**Phosphorylation sites in human U2OS osteosarcoma cells with and without ionizing irradiation, extracted with urea or RNA-Bee (rows 1–104 of 419)**

Cultured U2OS osteosarcoma cells were either left untreated or exposed to ionizing radiation, which breaks DNA and activates the damage-sensing kinases ATM and DNA-PK. Protein was extracted in one of two ways: standard urea lysis, or recovery from the protein left over after RNA extraction with RNA-Bee, a phenol–guanidine thiocyanate reagent. Phosphopeptides were then enriched on titanium dioxide and quantified by label-free mass spectrometry, so the design tests both the radiation response and whether the leftover-extraction route preserves it.

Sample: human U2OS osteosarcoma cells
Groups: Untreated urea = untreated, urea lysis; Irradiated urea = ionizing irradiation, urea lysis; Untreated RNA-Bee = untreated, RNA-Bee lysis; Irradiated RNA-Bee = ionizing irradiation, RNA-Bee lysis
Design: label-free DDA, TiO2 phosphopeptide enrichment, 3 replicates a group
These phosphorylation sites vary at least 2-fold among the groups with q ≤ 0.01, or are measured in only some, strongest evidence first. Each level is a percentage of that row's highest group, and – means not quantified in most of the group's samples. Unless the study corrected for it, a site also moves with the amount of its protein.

MDC1 T659 (Mediator of DNA damage checkpoint protein 1) [Q14676]: Untreated urea = 3, Irradiated urea = 84, Untreated RNA-Bee = 4, Irradiated RNA-Bee = 100; GINS2 S182 (DNA replication complex GINS protein PSF2) [Q9Y248]: Untreated urea = 5, Irradiated urea = 100, Untreated RNA-Bee = 4, Irradiated RNA-Bee = 97; PRKDC S3205 (DNA-dependent protein kinase catalytic subunit) [P78527]: Untreated urea = 5, Irradiated urea = 81, Untreated RNA-Bee = 7, Irradiated RNA-Bee = 100; SF3B2 S289 (Splicing factor 3B subunit 2) [Q13435]: Untreated urea = 4, Irradiated urea = 95, Untreated RNA-Bee = 5, Irradiated RNA-Bee = 100; PPM1G S183 (Protein phosphatase 1G) [O15355]: Untreated urea = 3, Irradiated urea = 100, Untreated RNA-Bee = –, Irradiated RNA-Bee = 81; TP53BP1 T855 (TP53-binding protein 1) [Q12888]: Untreated urea = 9, Irradiated urea = 97, Untreated RNA-Bee = 8, Irradiated RNA-Bee = 100; PTMA S2 (Prothymosin alpha) [P06454]: Untreated urea = 56, Irradiated urea = 100, Untreated RNA-Bee = 4, Irradiated RNA-Bee = 3; DDX47 S14 (Probable ATP-dependent RNA helicase DDX47) [Q9H0S4]: Untreated urea = 2, Irradiated urea = 100, Untreated RNA-Bee = 3, Irradiated RNA-Bee = 86.
DDHD1 S341 (Phospholipase DDHD1) [Q8NEL9]: Untreated urea = 5, Irradiated urea = 5, Untreated RNA-Bee = 65, Irradiated RNA-Bee = 100; TP53BP1 S834 (TP53-binding protein 1) [Q12888]: Untreated urea = 8, Irradiated urea = 100, Untreated RNA-Bee = 5, Irradiated RNA-Bee = 83; RFC1 S190 (Replication factor C subunit 1) [P35251]: Untreated urea = 4, Irradiated urea = 53, Untreated RNA-Bee = 8, Irradiated RNA-Bee = 100; HMGA1 S44 (High mobility group protein HMG-I/HMG-Y) [P17096]: Untreated urea = 8, Irradiated urea = 78, Untreated RNA-Bee = 10, Irradiated RNA-Bee = 100; CTNND1 T177 (Catenin delta-1) [O60716]: Untreated urea = 8, Irradiated urea = 7, Untreated RNA-Bee = 97, Irradiated RNA-Bee = 100; SMC1A S358 (Structural maintenance of chromosomes protein 1A) [Q14683]: Untreated urea = 3, Irradiated urea = 95, Untreated RNA-Bee = –, Irradiated RNA-Bee = 100; MDC1 S513 (Mediator of DNA damage checkpoint protein 1) [Q14676]: Untreated urea = 7, Irradiated urea = 100, Untreated RNA-Bee = 8, Irradiated RNA-Bee = 93; TTC27 Y662 (Tetratricopeptide repeat protein 27) [Q6P3X3]: Untreated urea = 5, Irradiated urea = –, Untreated RNA-Bee = 100, Irradiated RNA-Bee = 99.
SMARCAD1 S79 (SWI/SNF-related matrix-associated actin-dependent regulator of chromatin subfamily A containing DEAD/H box 1) [Q9H4L7]: Untreated urea = 14, Irradiated urea = 100, Untreated RNA-Bee = 12, Irradiated RNA-Bee = 92; CBX3 S176 (Chromobox protein homolog 3) [Q13185]: Untreated urea = 8, Irradiated urea = 62, Untreated RNA-Bee = 10, Irradiated RNA-Bee = 100; TCOF1 S1410 (Treacle protein) [Q13428]: Untreated urea = 16, Irradiated urea = 100, Untreated RNA-Bee = 9, Irradiated RNA-Bee = 65; PTMS S2 (Parathymosin) [P20962]: Untreated urea = 32, Irradiated urea = 100, Untreated RNA-Bee = 3, Irradiated RNA-Bee = 16; RBBP7 S3 (Histone-binding protein RBBP7) [Q16576]: Untreated urea = 8, Irradiated urea = 95, Untreated RNA-Bee = 6, Irradiated RNA-Bee = 100; MCM6 S13 (DNA replication licensing factor MCM6) [Q14566]: Untreated urea = 11, Irradiated urea = 100, Untreated RNA-Bee = 13, Irradiated RNA-Bee = 94; ENSA S2 (Alpha-endosulfine) [O43768]: Untreated urea = 8, Irradiated urea = 95, Untreated RNA-Bee = 12, Irradiated RNA-Bee = 100; MCM6 S762 (DNA replication licensing factor MCM6) [Q14566]: Untreated urea = 12, Irradiated urea = 100, Untreated RNA-Bee = 12, Irradiated RNA-Bee = 74.
EIF4EBP1 S112 (Eukaryotic translation initiation factor 4E-binding protein 1) [Q13541]: Untreated urea = 9, Irradiated urea = 63, Untreated RNA-Bee = 9, Irradiated RNA-Bee = 100; PAFAH1B2 S2 (Platelet-activating factor acetylhydrolase IB subunit alpha2) [P68402]: Untreated urea = 12, Irradiated urea = 100, Untreated RNA-Bee = 13, Irradiated RNA-Bee = 91; HMGA1 S9 (High mobility group protein HMG-I/HMG-Y) [P17096]: Untreated urea = 9, Irradiated urea = 90, Untreated RNA-Bee = 9, Irradiated RNA-Bee = 100; FKBP4 S451 (Peptidyl-prolyl cis-trans isomerase FKBP4) [Q02790]: Untreated urea = 9, Irradiated urea = 88, Untreated RNA-Bee = 7, Irradiated RNA-Bee = 100; SLC12A2 T230 (Solute carrier family 12 member 2) [P55011]: Untreated urea = 5, Irradiated urea = –, Untreated RNA-Bee = 74, Irradiated RNA-Bee = 100; PMS2 S603 (Mismatch repair endonuclease PMS2) [P54278]: Untreated urea = 11, Irradiated urea = 76, Untreated RNA-Bee = 12, Irradiated RNA-Bee = 100; NBN S343 (Nibrin) [O60934]: Untreated urea = 9, Irradiated urea = 97, Untreated RNA-Bee = 9, Irradiated RNA-Bee = 100; WDHD1 S367 (WD repeat and HMG-box DNA-binding protein 1) [O75717]: Untreated urea = 12, Irradiated urea = 58, Untreated RNA-Bee = 15, Irradiated RNA-Bee = 100.
RALY S295 (RNA-binding protein Raly) [Q9UKM9]: Untreated urea = 6, Irradiated urea = 100, Untreated RNA-Bee = 11, Irradiated RNA-Bee = 57; SH3BP5L S343 and/or S350 (SH3 domain-binding protein 5-like) [Q7L8J4]: Untreated urea = 86, Irradiated urea = 100, Untreated RNA-Bee = –, Irradiated RNA-Bee = 8; RAD51AP1 S120 (RAD51-associated protein 1) [Q96B01]: Untreated urea = 15, Irradiated urea = 79, Untreated RNA-Bee = 16, Irradiated RNA-Bee = 100; SMC1A S966 (Structural maintenance of chromosomes protein 1A) [Q14683]: Untreated urea = –, Irradiated urea = 100, Untreated RNA-Bee = 7, Irradiated RNA-Bee = 99; G3BP1 T241 (Ras GTPase-activating protein-binding protein 1) [Q13283]: Untreated urea = 58, Irradiated urea = 100, Untreated RNA-Bee = 29, Irradiated RNA-Bee = 5; ZC3H18 S78 (Zinc finger CCCH domain-containing protein 18) [Q86VM9]: Untreated urea = 47, Irradiated urea = 100, Untreated RNA-Bee = 12, Irradiated RNA-Bee = 38; DHX9 S321 (ATP-dependent RNA helicase A) [Q08211]: Untreated urea = 11, Irradiated urea = 84, Untreated RNA-Bee = 16, Irradiated RNA-Bee = 100; MKI67 S2528 (Proliferation marker protein Ki-67) [P46013]: Untreated urea = 19, Irradiated urea = 15, Untreated RNA-Bee = 100, Irradiated RNA-Bee = 75.
TP53BP1 S1068 (TP53-binding protein 1) [Q12888]: Untreated urea = 17, Irradiated urea = 100, Untreated RNA-Bee = 18, Irradiated RNA-Bee = 94; MAPK14 S2 (Mitogen-activated protein kinase 14) [Q16539]: Untreated urea = 17, Irradiated urea = 100, Untreated RNA-Bee = 17, Irradiated RNA-Bee = 89; HTATSF1 S481 (17S U2 SnRNP complex component HTATSF1) [O43719]: Untreated urea = –, Irradiated urea = 100, Untreated RNA-Bee = 8, Irradiated RNA-Bee = 49; SMARCAD1 S152 (SWI/SNF-related matrix-associated actin-dependent regulator of chromatin subfamily A containing DEAD/H box 1) [Q9H4L7]: Untreated urea = 25, Irradiated urea = 100, Untreated RNA-Bee = 16, Irradiated RNA-Bee = 69; IWS1 S398 (Protein IWS1 homolog) [Q96ST2]: Untreated urea = 87, Irradiated urea = 100, Untreated RNA-Bee = 14, Irradiated RNA-Bee = 20; IWS1 S400 (Protein IWS1 homolog) [Q96ST2]: Untreated urea = 90, Irradiated urea = 100, Untreated RNA-Bee = 15, Irradiated RNA-Bee = 21; UTP14A S453 (U3 small nucleolar RNA-associated protein 14 homolog A) [Q9BVJ6]: Untreated urea = 15, Irradiated urea = 100, Untreated RNA-Bee = 14, Irradiated RNA-Bee = 91; OGFR S420 (Opioid growth factor receptor) [Q9NZT2]: Untreated urea = –, Irradiated urea = 96, Untreated RNA-Bee = 8, Irradiated RNA-Bee = 100.
IWS1 T67 and/or S69 (Protein IWS1 homolog) [Q96ST2]: Untreated urea = 98, Irradiated urea = 100, Untreated RNA-Bee = 11, Irradiated RNA-Bee = 20; ARID1A S1184 (AT-rich interactive domain-containing protein 1A) [O14497]: Untreated urea = 22, Irradiated urea = 90, Untreated RNA-Bee = 22, Irradiated RNA-Bee = 100; SETX S956 (Probable helicase senataxin) [Q7Z333]: Untreated urea = 18, Irradiated urea = 81, Untreated RNA-Bee = 20, Irradiated RNA-Bee = 100; NBN S397 (Nibrin) [O60934]: Untreated urea = 8, Irradiated urea = 97, Untreated RNA-Bee = –, Irradiated RNA-Bee = 100; MAP7D1 S70 (MAP7 domain-containing protein 1) [Q3KQU3]: Untreated urea = 100, Irradiated urea = 88, Untreated RNA-Bee = 19, Irradiated RNA-Bee = 84; TP53BP1 S1759 (TP53-binding protein 1) [Q12888]: Untreated urea = 11, Irradiated urea = –, Untreated RNA-Bee = 9, Irradiated RNA-Bee = 100; PTMS S5 (Parathymosin) [P20962]: Untreated urea = 42, Irradiated urea = 100, Untreated RNA-Bee = 4, Irradiated RNA-Bee = 4; TCOF1 S997 and/or S998 and/or S999 (Treacle protein) [Q13428]: Untreated urea = 98, Irradiated urea = 100, Untreated RNA-Bee = 20, Irradiated RNA-Bee = 4.
PRKDC S2612 (DNA-dependent protein kinase catalytic subunit) [P78527]: Untreated urea = 34, Irradiated urea = 100, Untreated RNA-Bee = 16, Irradiated RNA-Bee = 87; HMGA1 S36 (High mobility group protein HMG-I/HMG-Y) [P17096]: Untreated urea = 100, Irradiated urea = 17, Untreated RNA-Bee = 62, Irradiated RNA-Bee = 16; NOLC1 T607 and/or T610 (Nucleolar and coiled-body phosphoprotein 1) [Q14978]: Untreated urea = 100, Irradiated urea = 40, Untreated RNA-Bee = 21, Irradiated RNA-Bee = 9; PRPF6 S279 (Pre-mRNA-processing factor 6) [O94906]: Untreated urea = 24, Irradiated urea = 18, Untreated RNA-Bee = 98, Irradiated RNA-Bee = 100; MARK2 T596 (Serine/threonine-protein kinase MARK2) [Q7KZI7]: Untreated urea = 18, Irradiated urea = 17, Untreated RNA-Bee = 97, Irradiated RNA-Bee = 100; KRT18 S34 (Keratin, type I cytoskeletal 18) [P05783]: Untreated urea = 30, Irradiated urea = 20, Untreated RNA-Bee = 100, Irradiated RNA-Bee = 95; MOB1A T35 (MOB kinase activator 1A) [Q9H8S9]: Untreated urea = 23, Irradiated urea = 17, Untreated RNA-Bee = 62, Irradiated RNA-Bee = 100; MAP7D1 S273 (MAP7 domain-containing protein 1) [Q3KQU3]: Untreated urea = 19, Irradiated urea = 20, Untreated RNA-Bee = 87, Irradiated RNA-Bee = 100.
HMGA1 T53 (High mobility group protein HMG-I/HMG-Y) [P17096]: Untreated urea = 80, Irradiated urea = 17, Untreated RNA-Bee = 100, Irradiated RNA-Bee = 23; CDCA3 S199 (Cell division cycle-associated protein 3) [Q99618]: Untreated urea = 100, Irradiated urea = 12, Untreated RNA-Bee = 57, Irradiated RNA-Bee = 18; MAP3K20 S691 (Mitogen-activated protein kinase kinase kinase 20) [Q9NYL2]: Untreated urea = 97, Irradiated urea = 100, Untreated RNA-Bee = 81, Irradiated RNA-Bee = 18; CLSPN S720 (Claspin) [Q9HAW4]: Untreated urea = 19, Irradiated urea = 100, Untreated RNA-Bee = –, Irradiated RNA-Bee = 75; PRPF6 T266 (Pre-mRNA-processing factor 6) [O94906]: Untreated urea = –, Irradiated urea = 15, Untreated RNA-Bee = 87, Irradiated RNA-Bee = 100; FTSJ3 S688 (pre-rRNA 2'-O-ribose RNA methyltransferase FTSJ3) [Q8IY81]: Untreated urea = 100, Irradiated urea = 29, Untreated RNA-Bee = 41, Irradiated RNA-Bee = 13; NCL T121 (Nucleolin) [P19338]: Untreated urea = 100, Irradiated urea = 22, Untreated RNA-Bee = 60, Irradiated RNA-Bee = –; LEO1 S658 (RNA polymerase-associated protein LEO1) [Q8WVC0]: Untreated urea = 100, Irradiated urea = 94, Untreated RNA-Bee = 16, Irradiated RNA-Bee = 15.
SMARCAD1 S146 (SWI/SNF-related matrix-associated actin-dependent regulator of chromatin subfamily A containing DEAD/H box 1) [Q9H4L7]: Untreated urea = 45, Irradiated urea = 100, Untreated RNA-Bee = 28, Irradiated RNA-Bee = 74; MKI67 S584 (Proliferation marker protein Ki-67) [P46013]: Untreated urea = 27, Irradiated urea = 19, Untreated RNA-Bee = 100, Irradiated RNA-Bee = 66; IWS1 S82 (Protein IWS1 homolog) [Q96ST2]: Untreated urea = 100, Irradiated urea = 100, Untreated RNA-Bee = 9, Irradiated RNA-Bee = 12; TOP1 S10 (DNA topoisomerase 1) [P11387]: Untreated urea = 24, Irradiated urea = 82, Untreated RNA-Bee = 35, Irradiated RNA-Bee = 100; ANLN T194 (Anillin) [Q9NQW6]: Untreated urea = 100, Irradiated urea = 22, Untreated RNA-Bee = 99, Irradiated RNA-Bee = 22; IWS1 S80 (Protein IWS1 homolog) [Q96ST2]: Untreated urea = 100, Irradiated urea = 100, Untreated RNA-Bee = 9, Irradiated RNA-Bee = 12; CDCA3 S209 (Cell division cycle-associated protein 3) [Q99618]: Untreated urea = 100, Irradiated urea = 12, Untreated RNA-Bee = 60, Irradiated RNA-Bee = 18; UGP2 S13 (UTP--glucose-1-phosphate uridylyltransferase) [Q16851]: Untreated urea = 30, Irradiated urea = 100, Untreated RNA-Bee = 25, Irradiated RNA-Bee = 82.
MKI67 S2638 (Proliferation marker protein Ki-67) [P46013]: Untreated urea = 23, Irradiated urea = 13, Untreated RNA-Bee = 91, Irradiated RNA-Bee = 100; KRT18 S18 (Keratin, type I cytoskeletal 18) [P05783]: Untreated urea = 7, Irradiated urea = 37, Untreated RNA-Bee = 100, Irradiated RNA-Bee = 71; CBX5 S92 (Chromobox protein homolog 5) [P45973]: Untreated urea = 100, Irradiated urea = 21, Untreated RNA-Bee = 78, Irradiated RNA-Bee = 15; BAIAP2 S492 (BAR/IMD domain-containing adapter protein 2) [Q9UQB8]: Untreated urea = 24, Irradiated urea = 25, Untreated RNA-Bee = 100, Irradiated RNA-Bee = 90; TPX2 S486 (Targeting protein for Xklp2) [Q9ULW0]: Untreated urea = 89, Irradiated urea = 17, Untreated RNA-Bee = 100, Irradiated RNA-Bee = 22; MAGEA4 S89 (Melanoma-associated antigen 4) [P43358]: Untreated urea = 12, Irradiated urea = 100, Untreated RNA-Bee = 9, Irradiated RNA-Bee = 99; MKI67 S2223 (Proliferation marker protein Ki-67) [P46013]: Untreated urea = 16, Irradiated urea = –, Untreated RNA-Bee = 100, Irradiated RNA-Bee = 81; FANCD2 S1412 (Fanconi anemia group D2 protein) [Q9BXW9]: Untreated urea = 100, Irradiated urea = 17, Untreated RNA-Bee = 86, Irradiated RNA-Bee = 15.
PRKCI T412 (Protein kinase C iota type) [P41743]: Untreated urea = 22, Irradiated urea = 18, Untreated RNA-Bee = 98, Irradiated RNA-Bee = 100; IWS1 S438 and/or S440 (Protein IWS1 homolog) [Q96ST2]: Untreated urea = 100, Irradiated urea = 96, Untreated RNA-Bee = 20, Irradiated RNA-Bee = 19; LEO1 S607 and/or S608 and/or S610 (RNA polymerase-associated protein LEO1) [Q8WVC0]: Untreated urea = 71, Irradiated urea = 100, Untreated RNA-Bee = –, Irradiated RNA-Bee = 12; ZBTB21 S422 (Zinc finger and BTB domain-containing protein 21) [Q9ULJ3]: Untreated urea = 23, Irradiated urea = 20, Untreated RNA-Bee = 100, Irradiated RNA-Bee = 17; ANLN T364 (Anillin) [Q9NQW6]: Untreated urea = 100, Irradiated urea = 18, Untreated RNA-Bee = 88, Irradiated RNA-Bee = 24; PRPF6 T275 (Pre-mRNA-processing factor 6) [O94906]: Untreated urea = 29, Irradiated urea = 26, Untreated RNA-Bee = 100, Irradiated RNA-Bee = 100; ACBD5 S196 (Acyl-CoA-binding domain-containing protein 5) [Q5T8D3]: Untreated urea = 100, Irradiated urea = 19, Untreated RNA-Bee = 12, Irradiated RNA-Bee = 73; NELFE S51 (Negative elongation factor E) [P18615]: Untreated urea = 23, Irradiated urea = 75, Untreated RNA-Bee = 27, Irradiated RNA-Bee = 100.
LEO1 S630 (RNA polymerase-associated protein LEO1) [Q8WVC0]: Untreated urea = 100, Irradiated urea = 97, Untreated RNA-Bee = –, Irradiated RNA-Bee = 13; BAIAP2 T340 (BAR/IMD domain-containing adapter protein 2) [Q9UQB8]: Untreated urea = 27, Irradiated urea = 27, Untreated RNA-Bee = 90, Irradiated RNA-Bee = 100; INCENP S275 (Inner centromere protein) [Q9NQS7]: Untreated urea = 91, Irradiated urea = 15, Untreated RNA-Bee = 100, Irradiated RNA-Bee = 30; FTO S260 (Alpha-ketoglutarate-dependent dioxygenase FTO) [Q9C0B1]: Untreated urea = 18, Irradiated urea = 68, Untreated RNA-Bee = 25, Irradiated RNA-Bee = 100; SLC4A1AP S658 (Kanadaptin) [Q9BWU0]: Untreated urea = 18, Irradiated urea = 98, Untreated RNA-Bee = 21, Irradiated RNA-Bee = 100; MKI67 S1071 (Proliferation marker protein Ki-67) [P46013]: Untreated urea = 30, Irradiated urea = 16, Untreated RNA-Bee = 100, Irradiated RNA-Bee = 65; MAGEA4 S90 (Melanoma-associated antigen 4) [P43358]: Untreated urea = 35, Irradiated urea = 100, Untreated RNA-Bee = 25, Irradiated RNA-Bee = 96; ZC3H18 S532 (Zinc finger CCCH domain-containing protein 18) [Q86VM9]: Untreated urea = 100, Irradiated urea = 70, Untreated RNA-Bee = 25, Irradiated RNA-Bee = 22.

Many of the most variable sites sit on core double-strand-break response proteins, including MDC1, TP53BP1, DNA-PKcs (PRKDC), SMC1A S358 and nibrin S343. These sites are higher in irradiated cells whichever lysis method was used. A smaller set of sites differs mainly by extraction method rather than irradiation: DDHD1 S341 and catenin delta-1 T177 are higher after RNA-Bee extraction, while the S2 sites of prothymosin alpha and parathymosin are higher after urea lysis.